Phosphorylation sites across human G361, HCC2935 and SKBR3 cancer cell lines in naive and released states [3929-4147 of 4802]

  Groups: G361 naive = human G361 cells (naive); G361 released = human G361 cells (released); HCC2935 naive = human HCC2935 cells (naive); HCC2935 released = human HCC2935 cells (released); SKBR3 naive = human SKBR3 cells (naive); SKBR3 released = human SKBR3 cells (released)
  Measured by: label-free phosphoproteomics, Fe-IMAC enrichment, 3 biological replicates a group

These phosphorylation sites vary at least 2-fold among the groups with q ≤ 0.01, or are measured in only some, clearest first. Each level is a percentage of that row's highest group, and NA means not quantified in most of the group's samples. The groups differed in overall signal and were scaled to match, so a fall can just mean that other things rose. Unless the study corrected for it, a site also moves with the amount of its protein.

| gene | site | protein id | description | G361 naive | G361 released | HCC2935 naive | HCC2935 released | SKBR3 naive | SKBR3 released |
| --- | --- | --- | --- | --- | --- | --- | --- | --- | --- |
| NCOR1 | S1196 | O75376 | Nuclear receptor corepressor 1 | 43 | 46 | 100 | 64 | 57 | 61 |
| RBM15 | T568 | Q96T37 | RNA-binding protein 15 | 79 | 74 | 45 | 46 | 85 | 100 |
| CDK11B | S65 | P21127 | Cyclin-dependent kinase 11B | 88 | 100 | 34 | NA | 79 | 98 |
| HNRNPH3 | S298 | P31942 | Heterogeneous nuclear ribonucleoprotein H3 | 94 | 98 | 100 | 88 | 49 | NA |
| SRRM2 | T1492 | Q9UQ35 | Serine/arginine repetitive matrix protein 2 | 87 | 100 | 58 | 51 | 48 | 54 |
| RGPD5/RGPD8/RANBP2/… | S1478 | Q99666 | RANBP2-like and GRIP domain-containing protein 5/6 | 100 | 100 | 47 | 59 | 54 | 55 |
| CHD4 | T1553 | Q14839 | Chromodomain-helicase-DNA-binding protein 4 | 97 | 97 | 45 | NA | 86 | 100 |
| XRN2 | S448 | Q9H0D6 | 5'-3' exoribonuclease 2 | 85 | 69 | 42 | 42 | 72 | 100 |
| TJAP1 | T422 | Q5JTD0 | Tight junction-associated protein 1 | NA | 53 | 96 | 100 | 46 | 49 |
| ATG2A | S403 | Q2TAZ0 | Autophagy-related protein 2 homolog A | NA | NA | NA | NA | 46 | 100 |
| SH3BP5L | S362 | Q7L8J4 | SH3 domain-binding protein 5-like | NA | NA | 83 | 100 | NA | 42 |
| KRT18 | S18 | P05783 | Keratin, type I cytoskeletal 18 | NA | NA | 41 | 21 | 76 | 100 |
| LRCH1 | S532 | Q9Y2L9 | Leucine-rich repeat and calponin homology domain-containing protein 1 | 94 | 100 | 66 | 71 | 53 | 48 |
| OXR1 | S91 | Q8N573 | Oxidation resistance protein 1 | 47 | 51 | 89 | 100 | 54 | 67 |
| ASPM | S1103 | Q8IZT6 | Abnormal spindle-like microcephaly-associated protein | NA | NA | 64 | 44 | 63 | 100 |
| LARP1 | T770 | Q6PKG0 | La-related protein 1 | 83 | NA | NA | 42 | 93 | 100 |
| CARMIL1 | S967 | Q5VZK9 | F-actin-uncapping protein LRRC16A | NA | NA | 45 | NA | 100 | 73 |
| RBM15B | S562 | Q8NDT2 | Putative RNA-binding protein 15B | 95 | 100 | 47 | NA | 75 | 69 |
| DNMT1 | S154 | P26358 | DNA (cytosine-5)-methyltransferase 1 | 50 | 46 | 100 | 63 | 55 | 57 |
| ABLIM1 | S458 | O14639 | Actin-binding LIM protein 1 | NA | 57 | 92 | 100 | 52 | 44 |
| TAGLN2 | S11 | P37802 | Transgelin-2 | NA | NA | 40 | 48 | 48 | 100 |
| NUP98 | S1028 | P52948 | Nuclear pore complex protein Nup98-Nup96 | 100 | 88 | 55 | 48 | 40 | 48 |
| RPS6 | S244 | P62753 | Small ribosomal subunit protein eS6 | 50 | 47 | 75 | NA | 100 | 85 |
| SLC9A1 | S693 | P19634 | Sodium/hydrogen exchanger 1 | 40 | 48 | 59 | 69 | 100 | 89 |
| PI4KA | S265 | P42356 | Phosphatidylinositol 4-kinase alpha | NA | 47 | 100 | 91 | 87 | 75 |
| CAAP1 | S312 | Q9H8G2 | Caspase activity and apoptosis inhibitor 1 | 52 | 49 | 100 | 89 | 99 | 88 |
| FLYWCH2 | S21 | Q96CP2 | FLYWCH family member 2 | 93 | 100 | NA | NA | 47 | NA |
| IRF2BP1 | S436 | Q8IU81 | Interferon regulatory factor 2-binding protein 1 | 46 | 47 | 100 | 92 | 50 | 60 |
| GOLGA4 | S41 | Q13439 | Golgin subfamily A member 4 | 100 | 100 | 44 | NA | 61 | 66 |
| TARS3 | S453 | A2RTX5 | Threonine--tRNA ligase 2, cytoplasmic | 100 | 89 | 69 | 49 | NA | NA |
| EHMT2 | S140 | Q96KQ7 | Histone-lysine N-methyltransferase EHMT2 | 100 | NA | 79 | 93 | NA | 41 |
| UTP3 | S37 | Q9NQZ2 | Something about silencing protein 10 | 100 | 98 | NA | NA | 51 | NA |
| SRRM2 | S484 and/or S486 | Q9UQ35 | Serine/arginine repetitive matrix protein 2 | 100 | 78 | 60 | NA | 44 | 57 |
| BUD13 | S248 | Q9BRD0 | BUD13 homolog | 100 | 77 | 88 | 63 | 43 | 49 |
| SHB | S166 | Q15464 | SH2 domain-containing adapter protein B | 34 | 36 | 40 | NA | 100 | NA |
| SEC23IP | S926 | Q9Y6Y8 | SEC23-interacting protein | 100 | 77 | 44 | 50 | 44 | 49 |
| FKBP15 | S346 | Q5T1M5 | FK506-binding protein 15 | 100 | 71 | 91 | 86 | 43 | 46 |
| WIPI2 | S413 | Q9Y4P8 | WD repeat domain phosphoinositide-interacting protein 2 | 58 | 45 | 84 | 100 | 51 | 47 |
| GTF2I | S210 | P78347 | General transcription factor II-I | 48 | 48 | 85 | NA | 100 | 100 |
| EEIG2 | S228 | Q5T8I3 | EEIG family member 2 | NA | NA | NA | NA | 50 | 100 |
| CIC | S1082 | Q96RK0 | Protein capicua homolog | 100 | 85 | 82 | NA | 56 | 46 |
| NBEAL2 | T1867 | Q6ZNJ1 | Neurobeachin-like protein 2 | NA | NA | 33 | 36 | 100 | 42 |
| DCUN1D4 | S71 | Q92564 | DCN1-like protein 4 | NA | NA | 46 | NA | 100 | 80 |
| SPAG9 | T276 | O60271 | C-Jun-amino-terminal kinase-interacting protein 4 | NA | NA | 100 | NA | 39 | NA |
| STRIP1 | S335 | Q5VSL9 | Striatin-interacting protein 1 | 57 | 50 | 70 | 64 | 100 | 95 |
| NPM1 | S214 | P06748 | Nucleophosmin | 48 | 41 | NA | 43 | 100 | 93 |
| AKAP9 | S3842 | Q99996 | A-kinase anchor protein 9 | NA | 100 | NA | 81 | 69 | 41 |
| ARHGAP5 | S765 | Q13017 | Rho GTPase-activating protein 5 | 43 | 50 | 100 | 92 | NA | 50 |
| AHCTF1 | S1283 | Q8WYP5 | Protein ELYS | 62 | 43 | 93 | NA | 100 | 91 |
| RERE | S656 | Q9P2R6 | Arginine-glutamic acid dipeptide repeats protein | 90 | 100 | 59 | 48 | 98 | 95 |
| RBBP6 | S770 and/or S772 | Q7Z6E9 | E3 ubiquitin-protein ligase RBBP6 | 74 | 100 | 45 | 45 | 57 | 44 |
| SH2D3A | S180 | Q9BRG2 | SH2 domain-containing protein 3A | NA | NA | 76 | 100 | 50 | 53 |
| ARID1A | S363 | O14497 | AT-rich interactive domain-containing protein 1A | 100 | 49 | 42 | 41 | 45 | 70 |
| KIF13B | S661 | Q9NQT8 | Kinesin-like protein KIF13B | 55 | 41 | NA | 75 | 100 | 80 |
| SUZ12 | S546 | Q15022 | Polycomb protein SUZ12 | 99 | 100 | NA | NA | 48 | 51 |
| NSRP1 | S255 | Q9H0G5 | Nuclear speckle splicing regulatory protein 1 | 60 | 55 | 41 | 50 | 100 | 82 |
| ZDHHC5 | T348 | Q9C0B5 | Palmitoyltransferase ZDHHC5 | 60 | 56 | 100 | 74 | 59 | 45 |
| RANBP2 | T1144 | P49792 | E3 SUMO-protein ligase RanBP2 | 44 | 45 | 62 | NA | 100 | 75 |
| RBM15 | S700 | Q96T37 | RNA-binding protein 15 | 100 | 78 | 46 | 68 | 75 | 85 |
| PPP1R10 | S313 | Q96QC0 | Serine/threonine-protein phosphatase 1 regulatory subunit 10 | 47 | 51 | 86 | 66 | 100 | 92 |
| MICAL3 | S1649 | Q7RTP6 | [F-actin]-monooxygenase MICAL3 | 100 | 84 | 83 | 94 | 74 | 47 |
| NFIB | S328 | O00712 | Nuclear factor 1 B-type | NA | 41 | 100 | 45 | 73 | 96 |
| DNM1L | S616 | O00429 | Dynamin-1-like protein | 49 | 44 | 88 | 100 | 60 | 55 |
| ANLN | T401 | Q9NQW6 | Anillin | NA | 47 | 94 | 100 | 84 | 100 |
| ZBTB6 | S202 | Q15916 | Zinc finger and BTB domain-containing protein 6 | 97 | 100 | NA | NA | 44 | NA |
| PPP2R3A | S558 | Q06190 | Serine/threonine-protein phosphatase 2A regulatory subunit B'' subunit alpha | 84 | 100 | 57 | 41 | NA | NA |
| MAPT | T548 | P10636 | Microtubule-associated protein tau | 38 | 100 | NA | NA | NA | NA |
| TOR1AIP1 | T220 | Q5JTV8 | Torsin-1A-interacting protein 1 | 56 | 45 | NA | NA | 78 | 100 |
| DOCK4 | S1700 | Q8N1I0 | Dedicator of cytokinesis protein 4 | 52 | 43 | 41 | 100 | 66 | 67 |
| INTS1 | S104 | Q8N201 | Integrator complex subunit 1 | NA | 100 | 45 | 45 | 33 | NA |
| MAP1B | S1797 | P46821 | Microtubule-associated protein 1B | 47 | 31 | 66 | 100 | NA | NA |
| RPAP1 | S80 | Q9BWH6 | RNA polymerase II-associated protein 1 | 100 | 71 | NA | 76 | 41 | 62 |
| SRRM2 | S1320 | Q9UQ35 | Serine/arginine repetitive matrix protein 2 | 92 | 100 | 59 | 84 | 46 | 56 |
| ATP11B | S1154 | Q9Y2G3 | Phospholipid-transporting ATPase IF | 50 | NA | 84 | 100 | 45 | NA |
| CCDC88C | S227 | Q9P219 | Protein Daple | NA | NA | 100 | 89 | 47 | 60 |
| ITGB4 | S1457 | P16144 | Integrin beta-4 | NA | NA | 66 | 100 | NA | NA |
| SART1 | S348 | O43290 | U4/U6.U5 tri-snRNP-associated protein 1 | 100 | 81 | 79 | 70 | 47 | 47 |
| WASL | S430 | O00401 | Actin nucleation-promoting factor WASL | 61 | 58 | 42 | 49 | 100 | 91 |
| MBP | T154 | P02686 | Myelin basic protein | 100 | 98 | 49 | 53 | NA | NA |
| ZNF318 | S1896 | Q5VUA4 | Zinc finger protein 318 | 59 | 58 | 100 | 88 | NA | 41 |
| RASAL2 | S739 | Q9UJF2 | Ras GTPase-activating protein nGAP | 57 | 51 | NA | 100 | 48 | 43 |
| RB1 | S249 | P06400 | Retinoblastoma-associated protein | 57 | 64 | 100 | 81 | 45 | 57 |
| GIGYF2 | S593 | Q6Y7W6 | GRB10-interacting GYF protein 2 | 74 | 63 | 44 | 46 | 100 | 53 |
| KIF23 | T738 | Q02241 | Kinesin-like protein KIF23 | 73 | 69 | 100 | 79 | 53 | 47 |
| MYBBP1A | S1163 | Q9BQG0 | Myb-binding protein 1A | NA | NA | 56 | 48 | 78 | 100 |
| PUM2 | S82 | Q8TB72 | Pumilio homolog 2 | 94 | 71 | 100 | 57 | 47 | 55 |
| PLD1 | S2 | Q13393 | Phospholipase D1 | 67 | 100 | 64 | NA | 42 | 47 |
| EIF4EBP1 | T37 | Q13541 | Eukaryotic translation initiation factor 4E-binding protein 1 | NA | NA | NA | 50 | NA | 100 |
| RIC8A | S502 | Q9NPQ8 | Chaperone Ric-8A | 54 | 71 | 88 | 100 | 47 | 56 |
| KIF21A | S1239 | Q7Z4S6 | Kinesin-like protein KIF21A | 66 | 53 | 58 | 49 | 100 | 98 |
| KRT18 | S93 | P05783 | Keratin, type I cytoskeletal 18 | NA | NA | NA | 100 | 45 | 43 |
| RPGR | S418 | Q92834 | X-linked retinitis pigmentosa GTPase regulator | 100 | 87 | 67 | 44 | 98 | 80 |
| LATS2 | S576 | Q9NRM7 | Serine/threonine-protein kinase LATS2 | 100 | 97 | 51 | 42 | NA | NA |
| HJURP | S448 | Q8NCD3 | Holliday junction recognition protein | 47 | 46 | 100 | 84 | NA | NA |
| SRRM1 | S713 | Q8IYB3 | Serine/arginine repetitive matrix protein 1 | 94 | 100 | 60 | 48 | 59 | 51 |
| SMARCA2 | S1572 | P51531 | SWI/SNF-related matrix-associated actin-dependent regulator of chromatin subfamily A member 2 | 94 | 100 | 46 | 17 | NA | NA |
| EIF4G2 | S395 | P78344 | Eukaryotic translation initiation factor 4 gamma 2 | 95 | 66 | 78 | 100 | 50 | 44 |
| ACTB/ACTG1/ACTA1/… | S323 | P60709 | Actin, cytoplasmic 1 | 63 | 48 | 82 | 100 | 60 | 58 |
| EPB41L3 | S88 | Q9Y2J2 | Band 4.1-like protein 3 | 100 | 82 | 42 | 41 | NA | NA |
| YBX1 | S176 | P67809 | Y-box-binding protein 1 | NA | 100 | 33 | 39 | 96 | 66 |
| MDC1 | S168 | Q14676 | Mediator of DNA damage checkpoint protein 1 | 100 | 79 | 82 | 43 | 48 | 70 |
| C2CD5 | S295 | Q86YS7 | C2 domain-containing protein 5 | 100 | 95 | 97 | NA | 55 | 58 |
| PDLIM2 | S266 | Q96JY6 | PDZ and LIM domain protein 2 | NA | NA | 49 | NA | 76 | 100 |
| CLNS1A | S102 | P54105 | Methylosome subunit pICln | 84 | 73 | 51 | 48 | 71 | 100 |
| THRAP3 | S682 | Q9Y2W1 | Thyroid hormone receptor-associated protein 3 | 99 | 100 | 65 | 76 | 63 | 49 |
| RASEF | S393 | Q8IZ41 | Ras and EF-hand domain-containing protein | NA | NA | 100 | 56 | 34 | 32 |
| LARP1 | T649 | Q6PKG0 | La-related protein 1 | 75 | 82 | 47 | 65 | 99 | 100 |
| ZC3H18 | S532 | Q86VM9 | Zinc finger CCCH domain-containing protein 18 | 100 | 95 | 58 | 43 | 43 | 59 |
| KAT6A | S1001 | Q92794 | Histone acetyltransferase KAT6A | 100 | NA | 45 | 49 | 69 | 79 |
| DUSP16 | S612 | Q9BY84 | Dual specificity protein phosphatase 16 | 42 | 48 | 91 | 87 | 100 | 82 |
| IDH3A | S8 and/or S11 | P50213 | Isocitrate dehydrogenase [NAD] subunit alpha, mitochondrial | NA | NA | 73 | 100 | 37 | 45 |
| NRBP1 | T433 | Q9UHY1 | Nuclear receptor-binding protein | 86 | 100 | 52 | 68 | 47 | 55 |
| NUP188 | S1709 | Q5SRE5 | Nucleoporin NUP188 | 100 | 78 | NA | NA | 44 | 38 |
| SETD4 | Y306 and/or S309 and/or T310 | Q9NVD3 | SET domain-containing protein 4 | NA | NA | 19 | 100 | 38 | NA |
| FERMT2 | S666 | Q96AC1 | Fermitin family homolog 2 | NA | NA | 48 | 47 | 94 | 100 |
| CENPC | S538 | Q03188 | Centromere protein C | 99 | 94 | 100 | 84 | 50 | 60 |
| PSIP1 | T141 | O75475 | PC4 and SFRS1-interacting protein | 62 | 55 | 56 | 49 | 100 | 97 |
| RBM15 | S741 | Q96T37 | RNA-binding protein 15 | 84 | 76 | 50 | 47 | 100 | 88 |
| RBBP5 | S497 | Q15291 | Retinoblastoma-binding protein 5 | 46 | 47 | 66 | 47 | 69 | 100 |
| ARHGAP39 | S690 | Q9C0H5 | Rho GTPase-activating protein 39 | 100 | 87 | 56 | 57 | NA | 46 |
| FYCO1 | S196 | Q9BQS8 | FYVE and coiled-coil domain-containing protein 1 | 86 | 69 | 49 | NA | 100 | 93 |
| SPAG9 | S238 | O60271 | C-Jun-amino-terminal kinase-interacting protein 4 | NA | 47 | 100 | 87 | 99 | 84 |
| ZRANB2 | S188 | O95218 | Zinc finger Ran-binding domain-containing protein 2 | 100 | 76 | 43 | 59 | 78 | 77 |
| CD2AP | S256 | Q9Y5K6 | CD2-associated protein | NA | NA | 93 | 100 | 42 | 47 |
| PHLDB2 | S334 | Q86SQ0 | Pleckstrin homology-like domain family B member 2 | 53 | 44 | 92 | 100 | NA | NA |
| TC2N | S218 | Q8N9U0 | Tandem C2 domains nuclear protein | NA | NA | 100 | 88 | 47 | NA |
| ZC3H13 | S986 | Q5T200 | Zinc finger CCCH domain-containing protein 13 | NA | 100 | 74 | 88 | NA | 46 |
| NHSL3 | S342 | Q9P206 | NHS-like protein 3 | NA | NA | 81 | 100 | 91 | 52 |
| PRRC2B | S556 | Q5JSZ5 | Protein PRRC2B | 100 | 93 | 99 | 95 | 63 | 49 |
| CHAF1A | S772 | Q13111 | Chromatin assembly factor 1 subunit A | 100 | 75 | 55 | 46 | NA | NA |
| MAPK8/MAPK10 | T183 | P45983 | Mitogen-activated protein kinase 8 | 48 | 47 | 88 | NA | 100 | NA |
| MAP2 | T1619 | P11137 | Microtubule-associated protein 2 | NA | NA | 39 | 100 | NA | NA |
| LPIN3 | S226 | Q9BQK8 | Phosphatidate phosphatase LPIN3 | 100 | 81 | 77 | NA | 51 | 43 |
| RBM42 | S135 | Q9BTD8 | RNA-binding protein 42 | 78 | 70 | 100 | 48 | 91 | 77 |
| HNRNPUL1 | S512 | Q9BUJ2 | Heterogeneous nuclear ribonucleoprotein U-like protein 1 | 100 | 75 | 90 | 58 | 45 | 54 |
| SAFB2 | S207 | Q14151 | Scaffold attachment factor B2 | 44 | 77 | 94 | 100 | 85 | 95 |
| OVOL2 | S269 | Q9BRP0 | Transcription factor Ovo-like 2 | NA | NA | 59 | 48 | 100 | NA |
| MAP3K4 | S1252 | Q9Y6R4 | Mitogen-activated protein kinase kinase kinase 4 | 53 | 46 | NA | 52 | 81 | 100 |
| KRT8 | S274 | P05787 | Keratin, type II cytoskeletal 8 | NA | NA | 54 | 50 | 72 | 100 |
| B3GNT8 | S267 | Q7Z7M8 | UDP-GlcNAc:betaGal beta-1,3-N-acetylglucosaminyltransferase 8 | 100 | 81 | 53 | 82 | 50 | 44 |
| NOP2 | T185 | P46087 | 28S rRNA (cytosine(4447)-C(5))-methyltransferase | 97 | 100 | 50 | NA | 60 | 70 |
| CDC42BPG | S1462 | Q6DT37 | Serine/threonine-protein kinase MRCK gamma | NA | NA | NA | 100 | NA | 46 |
| DSN1 | S81 | Q9H410 | Kinetochore-associated protein DSN1 homolog | 62 | 47 | NA | 100 | 75 | 92 |
| NF2 | S518 | P35240 | Merlin | 60 | 48 | 86 | 100 | 79 | 75 |
| ZDHHC5 | S621 | Q9C0B5 | Palmitoyltransferase ZDHHC5 | NA | NA | 100 | 79 | 44 | 52 |
| PPM1H | T113 | Q9ULR3 | Protein phosphatase 1H | 17 | 76 | NA | NA | 100 | 58 |
| ATXN2 | S772 | Q99700 | Ataxin-2 | 83 | NA | 45 | NA | 100 | 76 |
| WAC | S523 | Q9BTA9 | WW domain-containing adapter protein with coiled-coil | NA | NA | NA | 41 | 100 | NA |
| MYCBP2 | S2787 | O75592 | E3 ubiquitin-protein ligase MYCBP2 | 82 | 80 | 49 | NA | 100 | 95 |
| PFKM | S775 | P08237 | ATP-dependent 6-phosphofructokinase, muscle type | 56 | 64 | NA | NA | 96 | 100 |
| EIF3A | S882 | Q14152 | Eukaryotic translation initiation factor 3 subunit A | 89 | 100 | 48 | 56 | 60 | 52 |
| NHSL1 | S662 | Q5SYE7 | NHS-like protein 1 | 96 | 100 | 49 | NA | NA | NA |
| NF1 | S2802 | P21359 | Neurofibromin | 100 | 85 | 44 | 74 | NA | NA |
| PLEKHA7 | S907 | Q6IQ23 | Pleckstrin homology domain-containing family A member 7 | NA | NA | 96 | 100 | 61 | 54 |
| ERRFI1 | S302 | Q9UJM3 | ERBB receptor feedback inhibitor 1 | 45 | NA | 86 | 73 | NA | 100 |
| SRSF1 | S201 | Q07955 | Serine/arginine-rich splicing factor 1 | 75 | 100 | 79 | 62 | 54 | 47 |
| ANKZF1 | S361 | Q9H8Y5 | tRNA endonuclease ANKZF1 | 68 | 46 | NA | NA | 100 | 74 |
| COG1 | S7 | Q8WTW3 | Conserved oligomeric Golgi complex subunit 1 | 50 | 51 | 100 | 73 | NA | NA |
| ANKRD17 | S1696 | O75179 | Ankyrin repeat domain-containing protein 17 | 98 | 100 | 44 | NA | 84 | NA |
| VGLL4 | S52 | Q14135 | Transcription cofactor vestigial-like protein 4 | 56 | 48 | 58 | 46 | 100 | 99 |
| MARCKS | S77 | P29966 | Myristoylated alanine-rich C-kinase substrate | 47 | NA | 100 | 76 | NA | 44 |
| SRRM2 | S1401 | Q9UQ35 | Serine/arginine repetitive matrix protein 2 | 42 | 100 | 71 | NA | 76 | NA |
| ROCK1 | S1341 | Q13464 | Rho-associated protein kinase 1 | 21 | 100 | 49 | 65 | NA | NA |
| KRT19 | S46 | P08727 | Keratin, type I cytoskeletal 19 | NA | NA | 49 | 67 | 100 | 96 |
| NCL | S619 | P19338 | Nucleolin | 100 | 80 | NA | 48 | 72 | 67 |
| CLASP1 | S1196 | Q7Z460 | CLIP-associating protein 1 | 56 | 49 | NA | 100 | 65 | 56 |
| MYO18A | S72 | Q92614 | Unconventional myosin-XVIIIa | NA | NA | NA | NA | 100 | 48 |
| EHBP1 | S751 | Q8NDI1 | EH domain-binding protein 1 | 100 | 96 | 62 | 81 | 70 | 48 |
| HOMEZ | T451 | Q8IX15 | Homeobox and leucine zipper protein Homez | NA | 39 | 64 | 44 | 88 | 100 |
| NUP153 | S209 | P49790 | Nuclear pore complex protein Nup153 | 80 | 72 | 55 | 49 | 100 | 81 |
| UBA1 | S835 | P22314 | Ubiquitin-like modifier-activating enzyme 1 | 53 | 49 | 56 | 56 | 82 | 100 |
| SCYL2 | T708 | Q6P3W7 | SCY1-like protein 2 | 46 | NA | 97 | 89 | 100 | NA |
| RPRD2 | T732 | Q5VT52 | Regulation of nuclear pre-mRNA domain-containing protein 2 | 100 | 71 | 60 | 64 | 46 | 84 |
| MKI67 | S2528 | P46013 | Proliferation marker protein Ki-67 | 47 | 58 | NA | 100 | NA | NA |
| TPR | S2155 | P12270 | Nucleoprotein TPR | 100 | 86 | 53 | 47 | 68 | 50 |
| PPFIBP1 | S524 | Q86W92 | Liprin-beta-1 | 100 | 66 | NA | 58 | 20 | 34 |
| SCEL | T437 | O95171 | Sciellin | NA | NA | 100 | 62 | NA | NA |
| GPSM1 | S493 | Q86YR5 | G-protein-signaling modulator 1 | NA | 38 | 100 | 83 | NA | NA |
| TESK2 | S369 | Q96S53 | Dual specificity testis-specific protein kinase 2 | 93 | 100 | NA | NA | 48 | 49 |
| HNRNPM | S575 | P52272 | Heterogeneous nuclear ribonucleoprotein M | 85 | 100 | 56 | 62 | 49 | 47 |
| MAPRE1 | S155 | Q15691 | Microtubule-associated protein RP/EB family member 1 | 100 | NA | NA | 74 | 41 | 67 |
| RIOK2 | S350 | Q9BVS4 | Serine/threonine-protein kinase RIO2 | 92 | 100 | NA | NA | 45 | 41 |
| XRCC1 | S226 | P18887 | DNA repair protein XRCC1 | NA | NA | 100 | NA | NA | 46 |
| SIRT1 | S14 | Q96EB6 | NAD-dependent protein deacetylase sirtuin-1 | 66 | 50 | 61 | 64 | 79 | 100 |
| MAP1B | S541 | P46821 | Microtubule-associated protein 1B | 24 | 40 | 100 | 85 | NA | NA |
| E2F8 | S52 | A0AVK6 | Transcription factor E2F8 | NA | NA | 100 | 76 | 48 | 55 |
| RSRC1 | S331 | Q96IZ7 | Serine/Arginine-related protein 53 | 89 | 92 | 47 | 60 | 94 | 100 |
| DNAJC2 | S49 | Q99543 | DnaJ homolog subfamily C member 2 | 46 | 53 | 100 | 76 | 71 | 65 |
| SIPA1L3 | S317 | O60292 | Signal-induced proliferation-associated 1-like protein 3 | NA | NA | 100 | 45 | NA | NA |
| PSEN1 | S367 | P49768 | Presenilin-1 | NA | 38 | 100 | NA | 74 | 64 |
| LAD1 | S123 | O00515 | Ladinin-1 | NA | NA | 100 | 31 | 78 | 87 |
| KPNA5 | S6 | O15131 | Importin subunit alpha-6 | 44 | 57 | 100 | 86 | 85 | NA |
| ATN1 | S34 | P54259 | Atrophin-1 | 100 | 92 | 55 | 59 | 55 | NA |
| KDM2B | S975 and/or S979 | Q8NHM5 | Lysine-specific demethylase 2B | 100 | NA | 53 | 50 | 50 | 47 |
| RANBP2/RGPD4 | S2280 | P49792 | E3 SUMO-protein ligase RanBP2 | 92 | 100 | 46 | 51 | 78 | 70 |
| AKAP17A | S537 | Q02040 | A-kinase anchor protein 17A | 47 | 56 | 82 | 84 | 98 | 100 |
| BLZF1 | S15 | Q9H2G9 | Golgin-45 | NA | NA | 100 | NA | NA | 48 |
| LMO7 | S1026 | Q8WWI1 | LIM domain only protein 7 | NA | NA | 100 | 60 | NA | NA |
| PTPN13 | S1082 | Q12923 | Tyrosine-protein phosphatase non-receptor type 13 | 54 | 50 | NA | NA | 89 | 100 |
| SH3BP1/BARGIN | S544 | Q9Y3L3 | SH3 domain-binding protein 1 | 100 | 78 | 95 | 100 | NA | 50 |
| FARP2 | T22 | O94887 | FERM, ARHGEF and pleckstrin domain-containing protein 2 | 100 | 96 | NA | 48 | NA | NA |
| BAIAP2 | S325 | Q9UQB8 | BAR/IMD domain-containing adapter protein 2 | NA | 87 | 53 | NA | 100 | 97 |
| PHLDB2 | S204 | Q86SQ0 | Pleckstrin homology-like domain family B member 2 | 60 | 50 | 76 | 100 | NA | NA |
| MAP3K1 | S21 | Q13233 | Mitogen-activated protein kinase kinase kinase 1 | 47 | 53 | 70 | 100 | 57 | 72 |
| NUFIP2 | S212 | Q7Z417 | FMR1-interacting protein NUFIP2 | 53 | 56 | NA | 48 | 100 | 98 |
| TRAPPC9 | S953 | Q96Q05 | Trafficking protein particle complex subunit 9 | 48 | 50 | NA | 100 | 86 | 76 |
| NOP2 | S67 | P46087 | 28S rRNA (cytosine(4447)-C(5))-methyltransferase | 47 | 49 | 69 | 49 | 74 | 100 |
| USP6NL | S585 | Q92738 | USP6 N-terminal-like protein | 50 | NA | NA | 98 | 100 | 99 |
| CMTM4 | S194 | Q8IZR5 | CKLF-like MARVEL transmembrane domain-containing protein 4 | 37 | NA | 100 | 57 | NA | NA |
| EPS15 | S814 | P42566 | Epidermal growth factor receptor substrate 15 | 95 | 100 | 47 | NA | 97 | 58 |
| NCOA3 | S1330 | Q9Y6Q9 | Nuclear receptor coactivator 3 | 62 | 56 | 50 | NA | 100 | 100 |
| SVIL | S221 | O95425 | Supervillin | NA | NA | 100 | 53 | NA | NA |
| SNX17 | S421 | Q15036 | Sorting nexin-17 | NA | NA | 68 | 100 | 47 | 70 |
| KRT18 | S305 | P05783 | Keratin, type I cytoskeletal 18 | NA | NA | 34 | NA | 81 | 100 |
| TLN2 | T1843 | Q9Y4G6 | Talin-2 | NA | NA | 65 | 100 | NA | NA |
| SDC1 | S287 | P18827 | Syndecan-1 | NA | NA | NA | 100 | NA | 39 |
| SNX2 | S119 | O60749 | Sorting nexin-2 | 60 | 48 | 86 | 96 | 100 | 85 |
| NHSL3 | S327 | Q9P206 | NHS-like protein 3 | 49 | 48 | 100 | 84 | 90 | 64 |
| TFPT | S180 | P0C1Z6 | TCF3 fusion partner | 95 | 100 | 58 | 50 | 71 | 77 |